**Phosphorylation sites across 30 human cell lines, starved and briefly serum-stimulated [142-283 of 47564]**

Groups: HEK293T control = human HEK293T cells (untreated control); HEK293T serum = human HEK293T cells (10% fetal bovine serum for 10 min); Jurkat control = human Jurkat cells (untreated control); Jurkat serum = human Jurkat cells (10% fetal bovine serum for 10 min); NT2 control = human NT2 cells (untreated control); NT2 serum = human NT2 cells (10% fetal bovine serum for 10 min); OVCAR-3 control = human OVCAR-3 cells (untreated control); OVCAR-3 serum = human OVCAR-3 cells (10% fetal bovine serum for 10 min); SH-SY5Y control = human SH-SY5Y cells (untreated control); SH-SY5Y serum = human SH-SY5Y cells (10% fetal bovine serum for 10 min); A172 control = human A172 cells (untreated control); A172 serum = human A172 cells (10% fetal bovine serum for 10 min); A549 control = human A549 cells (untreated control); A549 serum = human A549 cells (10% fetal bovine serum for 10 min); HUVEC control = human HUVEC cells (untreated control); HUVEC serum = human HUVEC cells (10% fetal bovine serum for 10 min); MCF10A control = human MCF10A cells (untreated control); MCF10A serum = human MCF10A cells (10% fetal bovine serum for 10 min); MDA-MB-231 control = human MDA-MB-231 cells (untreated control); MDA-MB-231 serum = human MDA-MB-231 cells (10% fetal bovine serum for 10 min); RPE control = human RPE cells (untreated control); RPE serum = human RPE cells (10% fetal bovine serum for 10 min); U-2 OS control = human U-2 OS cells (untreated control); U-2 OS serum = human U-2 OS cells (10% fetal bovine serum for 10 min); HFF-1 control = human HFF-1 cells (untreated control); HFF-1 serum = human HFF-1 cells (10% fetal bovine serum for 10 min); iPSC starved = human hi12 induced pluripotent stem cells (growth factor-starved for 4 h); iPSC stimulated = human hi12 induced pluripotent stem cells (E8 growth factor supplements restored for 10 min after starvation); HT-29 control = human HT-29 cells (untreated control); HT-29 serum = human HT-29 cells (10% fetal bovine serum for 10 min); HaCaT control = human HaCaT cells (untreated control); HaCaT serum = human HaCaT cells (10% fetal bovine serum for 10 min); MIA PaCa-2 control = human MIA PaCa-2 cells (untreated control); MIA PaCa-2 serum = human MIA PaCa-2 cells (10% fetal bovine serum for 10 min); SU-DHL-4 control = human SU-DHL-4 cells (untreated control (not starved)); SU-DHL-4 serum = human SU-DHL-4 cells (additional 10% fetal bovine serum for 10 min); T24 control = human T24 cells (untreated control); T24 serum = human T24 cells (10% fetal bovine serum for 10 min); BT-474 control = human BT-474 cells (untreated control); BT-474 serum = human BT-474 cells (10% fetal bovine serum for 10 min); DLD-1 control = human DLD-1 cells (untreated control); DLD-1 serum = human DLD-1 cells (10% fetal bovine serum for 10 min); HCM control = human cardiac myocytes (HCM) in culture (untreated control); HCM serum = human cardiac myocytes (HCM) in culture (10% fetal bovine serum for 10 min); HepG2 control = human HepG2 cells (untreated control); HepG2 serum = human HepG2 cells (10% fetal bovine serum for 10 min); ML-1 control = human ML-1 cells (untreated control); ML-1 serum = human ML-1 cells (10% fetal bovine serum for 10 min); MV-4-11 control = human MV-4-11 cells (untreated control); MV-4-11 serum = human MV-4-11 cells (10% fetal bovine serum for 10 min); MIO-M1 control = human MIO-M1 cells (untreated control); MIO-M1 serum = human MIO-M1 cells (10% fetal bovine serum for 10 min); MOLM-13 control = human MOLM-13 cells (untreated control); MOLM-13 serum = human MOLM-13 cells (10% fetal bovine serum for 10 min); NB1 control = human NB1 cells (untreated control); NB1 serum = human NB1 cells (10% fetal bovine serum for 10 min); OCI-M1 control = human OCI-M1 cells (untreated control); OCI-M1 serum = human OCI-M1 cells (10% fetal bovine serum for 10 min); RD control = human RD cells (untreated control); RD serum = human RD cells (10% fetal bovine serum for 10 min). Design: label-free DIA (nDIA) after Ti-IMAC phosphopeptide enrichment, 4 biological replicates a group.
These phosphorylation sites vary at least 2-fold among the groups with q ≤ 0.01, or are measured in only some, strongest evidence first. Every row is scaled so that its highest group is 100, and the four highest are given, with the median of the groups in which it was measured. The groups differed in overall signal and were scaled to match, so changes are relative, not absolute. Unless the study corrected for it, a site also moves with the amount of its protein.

• GPATCH8 S1014 G patch domain-containing protein 8 [Q9UKJ3]	MIA PaCa-2 control (100), MIA PaCa-2 serum (84), HaCaT control (60), Jurkat control (54), median of 52 (2)
• BEGAIN S465 Brain-enriched guanylate kinase-associated protein [Q9BUH8]	NB1 control (100), NB1 serum (81), HFF-1 control (35), HFF-1 serum (24), median of 26 (6)
• CIT S1971 Citron Rho-interacting kinase [O14578]	HaCaT control (100), HaCaT serum (81), MIA PaCa-2 serum (53), SU-DHL-4 control (45), median of 58 (8)
• MAP1A S1791 Microtubule-associated protein 1A [P78559]	HFF-1 serum (100), HFF-1 control (44), HCM serum (36), HCM control (27), median of 36 (2)
• CCDC88C S227 Protein Daple [Q9P219]	BT-474 serum (100), NB1 serum (96), NB1 control (89), SU-DHL-4 control (88), median of 52 (16)
• CAMK2A T286 Calcium/calmodulin-dependent protein kinase type II subunit alpha [Q9UQM7]	HT-29 serum (100), HT-29 control (83), HEK293T control (18), HCM control (12), median of 44 (2)
• AHNAK S4722 Neuroblast differentiation-associated protein AHNAK [Q09666]	RPE control (100), MIO-M1 serum (97), RPE serum (95), MIO-M1 control (73), median of 32 (<1)
• MAP1B S1265 Microtubule-associated protein 1B [P46821]	HCM control (100), HCM serum (83), HFF-1 serum (83), RPE serum (68), median of 50 (16)
• OSBPL5 S12 Oxysterol-binding protein-related protein 5 [Q9H0X9]	MIO-M1 serum (100), HCM control (64), ML-1 control (34), HFF-1 control (33), median of 44 (2)
• HNRNPM S575 Heterogeneous nuclear ribonucleoprotein M [P52272]	SU-DHL-4 control (100), SU-DHL-4 serum (59), T24 control (12), HT-29 serum (11), median of 32 (2)
• UIMC1 S677 BRCA1-A complex subunit RAP80 [Q96RL1]	SU-DHL-4 control (100), SU-DHL-4 serum (96), MIA PaCa-2 serum (63), MIA PaCa-2 control (54), median of 48 (<1)
• ITPKA S20 Inositol-trisphosphate 3-kinase A [P23677]	HepG2 control (100), HepG2 serum (95), T24 control (37), MIO-M1 control (35), median of 54 (8)
• EPPK1 S3249 Epiplakin [P58107]	MCF10A serum (100), HaCaT serum (80), HT-29 serum (68), HT-29 control (68), median of 48 (<1)
• FAM83H S1025 Protein FAM83H [Q6ZRV2]	HaCaT serum (100), MCF10A serum (98), MCF10A control (33), DLD-1 serum (27), median of 44 (3)
• CAVIN1 S365 Caveolae-associated protein 1 [Q6NZI2]	HFF-1 control (100), HFF-1 serum (91), RPE serum (59), RPE control (54), median of 42 (10)
• MSH6 S830 DNA mismatch repair protein Msh6 [P52701]	SU-DHL-4 control (100), HEK293T serum (90), SU-DHL-4 serum (81), HEK293T control (76), median of 58 (23)
• FDXR S317 NADPH:adrenodoxin oxidoreductase, mitochondrial [P22570]	HepG2 control (100), HepG2 serum (79), HaCaT serum (28), A549 serum (15), median of 50 (2)
• FYCO1 S342 FYVE and coiled-coil domain-containing protein 1 [Q9BQS8]	HCM serum (100), HFF-1 serum (73), U-2 OS serum (45), HCM control (35), median of 52 (1)
• SASH1 S923 SAM and SH3 domain-containing protein 1 [O94885]	HCM control (100), MV-4-11 serum (91), MIO-M1 control (85), MV-4-11 control (84), median of 54 (7)
• SELENON S13 Selenoprotein N [Q9NZV5]	ML-1 serum (100), ML-1 control (89), HCM serum (87), NT2 control (71), median of 56 (13)
• MAP1A S1801 Microtubule-associated protein 1A [P78559]	A172 control (100), A172 serum (86), HFF-1 control (61), HFF-1 serum (55), median of 46 (3)
• RIMS2 S470 Regulating synaptic membrane exocytosis protein 2 [Q9UQ26]	NB1 control (100), NB1 serum (72), SU-DHL-4 control (65), BT-474 control (64), median of 24 (24)
• NFATC2 S363 Nuclear factor of activated T-cells, cytoplasmic 2 [Q13469]	SU-DHL-4 control (100), SU-DHL-4 serum (75), HepG2 control (34), HepG2 serum (31), median of 38 (<1)
• MARCKSL1 T14 MARCKS-related protein [P49006]	HT-29 control (100), HT-29 serum (100), OVCAR-3 control (28), OVCAR-3 serum (13), median of 26 (<1)
• ZRANB2 S188 Zinc finger Ran-binding domain-containing protein 2 [O95218]	Jurkat control (100), SU-DHL-4 serum (61), MIA PaCa-2 serum (58), MIA PaCa-2 control (55), median of 56 (<1)
• NACA S874 Nascent polypeptide-associated complex subunit alpha, muscle-specific form [E9PAV3]	RD control (100), RD serum (96), NB1 serum (20), NB1 control (20), median of 20 (<1)
• PCYT2 T342 Ethanolamine-phosphate cytidylyltransferase [Q99447]	HepG2 control (100), HepG2 serum (91), HFF-1 control (44), HFF-1 serum (36), median of 60 (5)
• MYLK S1760 Myosin light chain kinase, smooth muscle [Q15746]	HFF-1 serum (100), RPE control (90), HFF-1 control (88), MIO-M1 serum (58), median of 40 (1)
• LBH S63 Protein LBH [Q53QV2]	RPE serum (100), HFF-1 serum (49), ML-1 serum (45), RPE control (28), median of 46 (4)
• PAK2 T154 Serine/threonine-protein kinase PAK 2 [Q13177]	iPSC starved (100), iPSC stimulated (78), HUVEC control (70), HUVEC serum (37), median of 30 (7)
• MAPT S531 Microtubule-associated protein tau [P10636]	NB1 serum (100), NB1 control (16), MIA PaCa-2 serum (15), BT-474 serum (11), median of 38 (<1)
• NES S471 Nestin [P48681]	RD serum (100), HUVEC serum (99), RD control (98), HUVEC control (97), median of 48 (6)
• SH2B2 S157 SH2B adapter protein 2 [O14492]	SU-DHL-4 control (100), SU-DHL-4 serum (91), RD serum (20), SH-SY5Y control (19), median of 48 (2)
• EPS8L2 S570 Epidermal growth factor receptor kinase substrate 8-like protein 2 [Q9H6S3]	DLD-1 serum (100), MCF10A serum (77), MDA-MB-231 serum (67), MCF10A control (66), median of 42 (23)
• AHNAK S3412 Neuroblast differentiation-associated protein AHNAK [Q09666]	HUVEC serum (100), T24 control (84), HFF-1 serum (80), A172 serum (79), median of 60 (21)
• MAP1B S1819 Microtubule-associated protein 1B [P46821]	MIO-M1 serum (100), HCM control (91), MIO-M1 control (89), NB1 serum (85), median of 44 (30)
• DSP S2825 Desmoplakin [P15924]	HaCaT control (100), MCF10A control (98), HaCaT serum (74), HepG2 serum (70), median of 40 (8)
• SNTB2 S110 Beta-2-syntrophin [Q13425]	HFF-1 control (100), HFF-1 serum (84), HUVEC serum (58), HUVEC control (57), median of 60 (12)
• RBL2 S1035 Retinoblastoma-like protein 2 [Q08999]	MV-4-11 serum (100), MV-4-11 control (88), MOLM-13 serum (75), MIA PaCa-2 serum (74), median of 60 (16)
• INO80B S132 INO80 complex subunit B [Q9C086]	MOLM-13 serum (100), MOLM-13 control (99), MV-4-11 serum (87), MIA PaCa-2 serum (79), median of 60 (26)
• AHNAK S5752 Neuroblast differentiation-associated protein AHNAK [Q09666]	A172 serum (100), HaCaT serum (83), RPE serum (76), HUVEC serum (76), median of 60 (14)
• FAM83H S936 Protein FAM83H [Q6ZRV2]	MCF10A control (100), MCF10A serum (76), BT-474 control (74), HaCaT serum (71), median of 48 (6)
• KCTD12 S185 BTB/POZ domain-containing protein KCTD12 [Q96CX2]	HUVEC control (100), HUVEC serum (76), HEK293T control (63), HaCaT control (53), median of 54 (8)
• ARHGAP17 S702 Rho GTPase-activating protein 17 [Q68EM7]	ML-1 serum (100), HCM serum (77), HepG2 serum (63), HCM control (59), median of 46 (19)
• SATB2 S594 DNA-binding protein SATB2 [Q9UPW6]	DLD-1 control (100), OCI-M1 serum (89), DLD-1 serum (88), OCI-M1 control (88), median of 32 (16)
• PEAR1 S1029 Platelet endothelial aggregation receptor 1 [Q5VY43]	HUVEC control (100), HUVEC serum (83), HCM serum (17), HCM control (16), median of 28 (<1)
• CEP170 S1306 Centrosomal protein of 170 kDa [Q5SW79]	HCM control (100), HCM serum (50), NB1 control (12), RPE control (8), median of 44 (1)
• FLNB S2465 Filamin-B [O75369]	DLD-1 serum (100), HUVEC control (94), HUVEC serum (90), DLD-1 control (88), median of 54 (11)
• HOMER3 S159 Homer protein homolog 3 [Q9NSC5]	NT2 control (100), HaCaT serum (98), T24 serum (75), MIA PaCa-2 control (43), median of 54 (1)
• FAM83H S998 Protein FAM83H [Q6ZRV2]	BT-474 serum (100), BT-474 control (84), MCF10A control (77), MCF10A serum (76), median of 48 (5)
• CTNND1 S268 Catenin delta-1 [O60716]	HUVEC control (100), HFF-1 control (81), HUVEC serum (80), BT-474 serum (75), median of 56 (21)
• AFDN S1698 Afadin [P55196]	HepG2 serum (100), HepG2 control (55), RPE serum (54), OVCAR-3 serum (38), median of 50 (16)
• HCLS1 S275 Hematopoietic lineage cell-specific protein [P14317]	SU-DHL-4 control (100), SU-DHL-4 serum (84), HUVEC control (78), HUVEC serum (76), median of 36 (<1)
• IRS2 S560 Insulin receptor substrate 2 [Q9Y4H2]	OVCAR-3 serum (100), OVCAR-3 control (82), MCF10A control (81), ML-1 serum (75), median of 54 (20)
• AAK1 T389 AP2-associated protein kinase 1 [Q2M2I8]	HFF-1 control (100), MIO-M1 control (47), DLD-1 control (47), NB1 control (44), median of 60 (16)
• MAP1A S2022 Microtubule-associated protein 1A [P78559]	HFF-1 serum (100), HFF-1 control (99), MIO-M1 serum (59), MIO-M1 control (47), median of 52 (3)
• TIMELESS S1087 Protein timeless homolog [Q9UNS1]	HEK293T control (100), NT2 control (97), SH-SY5Y control (77), Jurkat control (75), median of 32 (14)
• HABP4 S7 Intracellular hyaluronan-binding protein 4 [Q5JVS0]	NB1 control (100), HepG2 serum (89), HepG2 control (78), RPE control (78), median of 54 (10)
• NACA S1411 Nascent polypeptide-associated complex subunit alpha, muscle-specific form [E9PAV3]	RD serum (100), RD control (100), NB1 control (19), NB1 serum (19), median of 32 (<1)
• ACIN1 S216 Apoptotic chromatin condensation inducer in the nucleus [Q9UKV3]	SU-DHL-4 serum (100), SU-DHL-4 control (87), T24 serum (30), Jurkat control (29), median of 36 (<1)
• RIN2 S366 Ras and Rab interactor 2 [Q8WYP3]	HUVEC control (100), HUVEC serum (78), T24 serum (50), T24 control (49), median of 46 (11)
• TGFB1I1 T33 Transforming growth factor beta-1-induced transcript 1 protein [O43294]	HFF-1 control (100), HFF-1 serum (98), HCM serum (66), RPE serum (64), median of 54 (5)
• TUBA1B Y272 Tubulin alpha-1B chain [P68363]	SU-DHL-4 control (100), SU-DHL-4 serum (99), MOLM-13 control (15), MOLM-13 serum (7), median of 30 (<1)
• EP300 S2309 Histone acetyltransferase p300 [Q09472]	SU-DHL-4 control (100), T24 control (80), HaCaT serum (72), MOLM-13 serum (69), median of 60 (19)
• MEX3A S462 RNA-binding protein MEX3A [A1L020]	SH-SY5Y serum (100), NB1 control (85), NB1 serum (85), SH-SY5Y control (81), median of 34 (19)
• RPS6KA1 S363 Ribosomal protein S6 kinase alpha-1 [Q15418]	MCF10A control (100), HT-29 control (78), NT2 control (73), HT-29 serum (68), median of 60 (7)
• DNMBP S1407 Dynamin-binding protein [Q6XZF7]	SU-DHL-4 control (100), SU-DHL-4 serum (86), T24 serum (52), T24 control (47), median of 38 (<1)
• ARHGAP28 S55 Rho GTPase-activating protein 28 [Q9P2N2]	HCM control (100), HCM serum (80), RD control (65), RD serum (61), median of 26 (20)
• NIBAN1 S602 Protein Niban 1 [Q9BZQ8]	MIO-M1 serum (100), MDA-MB-231 serum (73), HaCaT serum (66), MIO-M1 control (64), median of 48 (7)
• KRT18 S34 Keratin, type I cytoskeletal 18 [P05783]	A549 control (100), A549 serum (81), OVCAR-3 control (78), DLD-1 control (63), median of 50 (11)
• AHNAK2 S4481 Protein AHNAK2 [Q8IVF2]	HCM control (100), HaCaT control (95), HFF-1 control (76), HCM serum (64), median of 32 (7)
• FAM234A S21 Protein FAM234A [Q9H0X4]	HaCaT control (100), HT-29 serum (72), MIA PaCa-2 control (68), HaCaT serum (59), median of 60 (1)
• MAP2 T290 Microtubule-associated protein 2 [P11137]	NB1 serum (100), NB1 control (90), SH-SY5Y serum (54), ML-1 serum (39), median of 52 (3)
• FN1 S2475 Fibronectin [P02751]	HCM control (100), HUVEC control (40), HUVEC serum (24), HCM serum (21), median of 20 (<1)
• EPB41L3 S88 Band 4.1-like protein 3 [Q9Y2J2]	HUVEC control (100), HUVEC serum (95), RPE control (35), U-2 OS serum (29), median of 30 (8)
• FYTTD1 S118 UAP56-interacting factor [Q96QD9]	HCM control (100), OCI-M1 serum (70), HCM serum (68), BT-474 serum (55), median of 60 (16)
• SLC38A10 S997 Solute carrier family 38 member 10 [Q9HBR0]	HFF-1 control (100), HFF-1 serum (73), HCM control (59), HCM serum (58), median of 36 (4)
• ANO1 S974 Anoctamin-1 [Q5XXA6]	HT-29 serum (100), HaCaT serum (84), HaCaT control (78), HT-29 control (58), median of 12 (14)
• PRKD2 S518 Serine/threonine-protein kinase D2 [Q9BZL6]	HFF-1 serum (100), RPE serum (89), MV-4-11 serum (44), Jurkat control (42), median of 58 (3)
• PHACTR4 S147 Phosphatase and actin regulator 4 [Q8IZ21]	ML-1 serum (100), U-2 OS serum (74), T24 serum (69), DLD-1 serum (61), median of 50 (6)
• GAS2L1 S306 GAS2-like protein 1 [Q99501]	HUVEC control (100), HFF-1 control (88), HaCaT control (83), HaCaT serum (77), median of 58 (29)
• S100A9 T113 Protein S100-A9 [P06702]	MCF10A serum (100), MCF10A control (83), HaCaT control (3), MOLM-13 control (2), median of 18 (<1)
• PCBP4 S372 Poly(rC)-binding protein 4 [P57723]	NB1 serum (100), NB1 control (44), RPE serum (11), HFF-1 serum (8), median of 40 (1)
• PHLDB1 S324 Pleckstrin homology-like domain family B member 1 [Q86UU1]	HFF-1 control (100), HUVEC control (63), HFF-1 serum (58), RPE control (50), median of 56 (13)
• AHNAK2 S4897 Protein AHNAK2 [Q8IVF2]	MCF10A serum (100), RPE serum (33), A172 serum (33), MIA PaCa-2 serum (28), median of 40 (4)
• AHNAK2 S280 Protein AHNAK2 [Q8IVF2]	HaCaT control (100), HaCaT serum (87), MIA PaCa-2 serum (62), MIA PaCa-2 control (54), median of 44 (2)
• ARHGAP18 S263 Rho GTPase-activating protein 18 [Q8N392]	RPE serum (100), HUVEC serum (53), ML-1 serum (34), MIO-M1 serum (25), median of 34 (3)
• TBCE S495 Tubulin-specific chaperone E [Q15813]	OCI-M1 control (100), OCI-M1 serum (80), MOLM-13 serum (15), OVCAR-3 serum (14), median of 28 (1)
• CDK18 S117 Cyclin-dependent kinase 18 [Q07002]	MCF10A control (100), RPE control (82), OVCAR-3 control (74), MCF10A serum (74), median of 50 (6)
• KMT2E S837 Inactive histone-lysine N-methyltransferase 2E [Q8IZD2]	SU-DHL-4 control (100), HT-29 serum (96), HT-29 control (81), SU-DHL-4 serum (76), median of 54 (<1)
• KRT18 S7 Keratin, type I cytoskeletal 18 [P05783]	A549 control (100), A549 serum (81), HT-29 serum (76), HT-29 control (70), median of 44 (15)
• DSP S2209 Desmoplakin [P15924]	HaCaT serum (100), HaCaT control (44), HepG2 serum (31), MCF10A serum (30), median of 44 (3)
• LSP1 S252 Lymphocyte-specific protein 1 [P33241]	SU-DHL-4 control (100), SU-DHL-4 serum (98), MV-4-11 control (22), MV-4-11 serum (22), median of 28 (<1)
• VCL S721 Vinculin [P18206]	HFF-1 control (100), HFF-1 serum (91), RPE control (70), RPE serum (61), median of 54 (9)
• EPB41L1 S639 Band 4.1-like protein 1 [Q9H4G0]	HaCaT control (100), HaCaT serum (69), MCF10A control (12), NB1 control (8), median of 50 (1)
• PALM2AKAP2 S862 PALM2-AKAP2 fusion protein [Q9Y2D5]	HUVEC serum (100), HFF-1 control (94), HFF-1 serum (93), HCM serum (82), median of 58 (13)
• NOTCH2 T1716 Neurogenic locus notch homolog protein 2 [Q04721]	HCM control (100), HCM serum (84), MIO-M1 serum (67), HFF-1 control (60), median of 56 (3)
• EGFR T693 Epidermal growth factor receptor [P00533]	HaCaT serum (100), HFF-1 serum (75), RPE serum (71), A549 serum (65), median of 50 (11)
• PRR14 S42 Proline-rich protein 14 [Q9BWN1]	MIO-M1 serum (100), MIO-M1 control (29), BT-474 serum (10), BT-474 control (9), median of 60 (2)
• HSPA4L S74 Heat shock 70 kDa protein 4L [O95757]	HepG2 serum (100), HepG2 control (94), MCF10A control (89), HT-29 serum (62), median of 50 (4)
• ZNF462 S2172 Zinc finger protein 462 [Q96JM2]	NT2 control (100), NB1 serum (98), NB1 control (93), iPSC starved (85), median of 50 (22)
• PLEKHM1 S529 Pleckstrin homology domain-containing family M member 1 [Q9Y4G2]	HCM serum (100), HFF-1 serum (86), HFF-1 control (80), HCM control (64), median of 46 (5)
• PKP2 S329 Plakophilin-2 [Q99959]	HaCaT control (100), MCF10A control (71), HaCaT serum (71), DLD-1 control (70), median of 48 (6)
• CUL7 S1124 Cullin-7 [Q14999]	HepG2 serum (100), HepG2 control (78), ML-1 serum (63), ML-1 control (62), median of 60 (7)
• FIP1L1 S304 Pre-mRNA 3'-end-processing factor FIP1 [Q6UN15]	SU-DHL-4 control (100), SU-DHL-4 serum (96), HaCaT control (41), HaCaT serum (30), median of 56 (<1)
• KRT18 S42 Keratin, type I cytoskeletal 18 [P05783]	HT-29 control (100), HT-29 serum (96), A549 control (39), A549 serum (37), median of 40 (6)
• MAP1B S1779 Microtubule-associated protein 1B [P46821]	MIO-M1 serum (100), HFF-1 control (89), MIO-M1 control (83), HCM serum (77), median of 46 (23)
• TAGLN S181 Transgelin [Q01995]	HFF-1 control (100), HCM control (99), HCM serum (82), HFF-1 serum (65), median of 26 (11)
• FOSL1 S101 Fos-related antigen 1 [P15407]	MDA-MB-231 control (100), MDA-MB-231 serum (85), HaCaT control (53), T24 serum (42), median of 42 (3)
• AHNAK2 S4472 Protein AHNAK2 [Q8IVF2]	HaCaT control (100), HCM control (97), A172 control (72), HCM serum (67), median of 40 (9)
• LIMA1 S369 LIM domain and actin-binding protein 1 [Q9UHB6]	HT-29 control (100), HT-29 serum (90), HaCaT serum (86), HFF-1 control (64), median of 50 (9)
• EPS8L2 S463 Epidermal growth factor receptor kinase substrate 8-like protein 2 [Q9H6S3]	DLD-1 control (100), DLD-1 serum (77), HaCaT control (68), HT-29 control (67), median of 44 (21)
• TENT2 S116 Poly(A) RNA polymerase GLD2 [Q6PIY7]	MIA PaCa-2 serum (100), OCI-M1 control (60), OCI-M1 serum (51), SU-DHL-4 control (49), median of 32 (21)
• PDLIM4 S120 PDZ and LIM domain protein 4 [P50479]	RPE serum (100), HFF-1 serum (96), HFF-1 control (95), ML-1 serum (85), median of 40 (16)
• MAST4 S257 Microtubule-associated serine/threonine-protein kinase 4 [O15021]	MCF10A control (100), MCF10A serum (77), HUVEC control (42), RPE serum (35), median of 40 (2)
• C16orf86 S313 Uncharacterized protein C16orf86 [Q6ZW13]	MV-4-11 serum (100), MV-4-11 control (80), MOLM-13 control (34), MOLM-13 serum (30), median of 24 (5)
• MDM4 S342 Protein Mdm4 [O15151]	NB1 serum (100), NB1 control (74), SH-SY5Y serum (44), SH-SY5Y control (41), median of 32 (6)
• BTF3 S30 Transcription factor BTF3 [P20290]	MCF10A control (100), MCF10A serum (73), A172 control (50), A172 serum (41), median of 60 (6)
• ADD3 S677 Gamma-adducin [Q9UEY8]	HCM serum (100), HCM control (96), DLD-1 control (64), DLD-1 serum (63), median of 58 (25)
• FOXO3 S311 Forkhead box protein O3 [O43524]	MCF10A serum (100), RPE serum (75), BT-474 serum (67), BT-474 control (60), median of 50 (8)
• HNRNPM S588 Heterogeneous nuclear ribonucleoprotein M [P52272]	SU-DHL-4 control (100), SU-DHL-4 serum (59), T24 control (12), HT-29 serum (11), median of 32 (2)
• CRYBG1 S483 Beta/gamma crystallin domain-containing protein 1 [Q9Y4K1]	HaCaT control (100), HaCaT serum (92), MCF10A control (85), MCF10A serum (64), median of 46 (12)
• AURKB S227 Aurora kinase B [Q96GD4]	NB1 serum (100), NB1 control (94), SU-DHL-4 control (47), SU-DHL-4 serum (39), median of 40 (1)
• GAB2 S210 GRB2-associated-binding protein 2 [Q9UQC2]	SH-SY5Y serum (100), OCI-M1 serum (89), T24 serum (66), OCI-M1 control (66), median of 58 (16)
• KIF20B T1628 Kinesin-like protein KIF20B [Q96Q89]	MIA PaCa-2 control (100), DLD-1 control (82), iPSC starved (72), MIA PaCa-2 serum (71), median of 58 (26)
• BAIAP2L2 S465 BAR/IMD domain-containing adapter protein 2-like 2 [Q6UXY1]	MCF10A control (100), MCF10A serum (69), HepG2 serum (58), HepG2 control (53), median of 28 (2)
• MAP1A S909 Microtubule-associated protein 1A [P78559]	HFF-1 control (100), HFF-1 serum (73), HCM control (48), A172 control (45), median of 52 (2)
• EPS8L2 T303 Epidermal growth factor receptor kinase substrate 8-like protein 2 [Q9H6S3]	MCF10A serum (100), DLD-1 control (86), DLD-1 serum (84), MCF10A control (84), median of 34 (4)
• CAVIN1 S167 Caveolae-associated protein 1 [Q6NZI2]	HFF-1 control (100), HFF-1 serum (93), MCF10A control (60), HCM serum (53), median of 40 (12)
• MISP T377 Mitotic interactor and substrate of PLK1 [Q8IVT2]	A549 control (100), HaCaT control (69), A549 serum (68), OVCAR-3 control (46), median of 30 (15)
• NPM1 S254 Nucleophosmin [P06748]	HaCaT control (100), HaCaT serum (80), MIA PaCa-2 serum (76), T24 serum (62), median of 34 (<1)
• KRT18 S30 Keratin, type I cytoskeletal 18 [P05783]	A549 control (100), A549 serum (89), OVCAR-3 control (67), HT-29 serum (55), median of 40 (6)
• DLG5 S1795 Disks large homolog 5 [Q8TDM6]	MCF10A control (100), MCF10A serum (74), RPE serum (48), ML-1 control (41), median of 52 (15)
• DPYSL3 T509 Dihydropyrimidinase-related protein 3 [Q14195]	HFF-1 control (100), A172 serum (91), A172 control (91), RPE control (77), median of 46 (22)
• LIMCH1 S303 LIM and calponin homology domains-containing protein 1 [Q9UPQ0]	RPE serum (100), HFF-1 serum (86), NB1 serum (84), NB1 control (69), median of 36 (20)
• RAPH1 S610 Ras-associated and pleckstrin homology domains-containing protein 1 [Q70E73]	HFF-1 serum (100), RPE serum (85), ML-1 serum (82), MIA PaCa-2 serum (76), median of 56 (16)
• KRT18 S53 Keratin, type I cytoskeletal 18 [P05783]	A549 control (100), OVCAR-3 control (98), OVCAR-3 serum (60), A549 serum (60), median of 34 (15)
• AJUBA S263 LIM domain-containing protein ajuba [Q96IF1]	HepG2 serum (100), MDA-MB-231 serum (74), MDA-MB-231 control (72), HepG2 control (70), median of 56 (7)
• IGF2BP1 S181 Insulin-like growth factor 2 mRNA-binding protein 1 [Q9NZI8]	NT2 control (100), NT2 serum (86), HepG2 control (70), HepG2 serum (58), median of 48 (6)
• SMG8 S742 Nonsense-mediated mRNA decay factor SMG8 [Q8ND04]	HCM serum (100), MIO-M1 serum (67), HCM control (62), ML-1 serum (60), median of 48 (11)
• LMO7 S960 LIM domain only protein 7 [Q8WWI1]	HFF-1 serum (100), RPE serum (60), HFF-1 control (58), RPE control (48), median of 56 (3)
• EPPK1 S4645 Epiplakin [P58107]	HT-29 control (100), HT-29 serum (94), HaCaT control (53), HaCaT serum (43), median of 28 (2)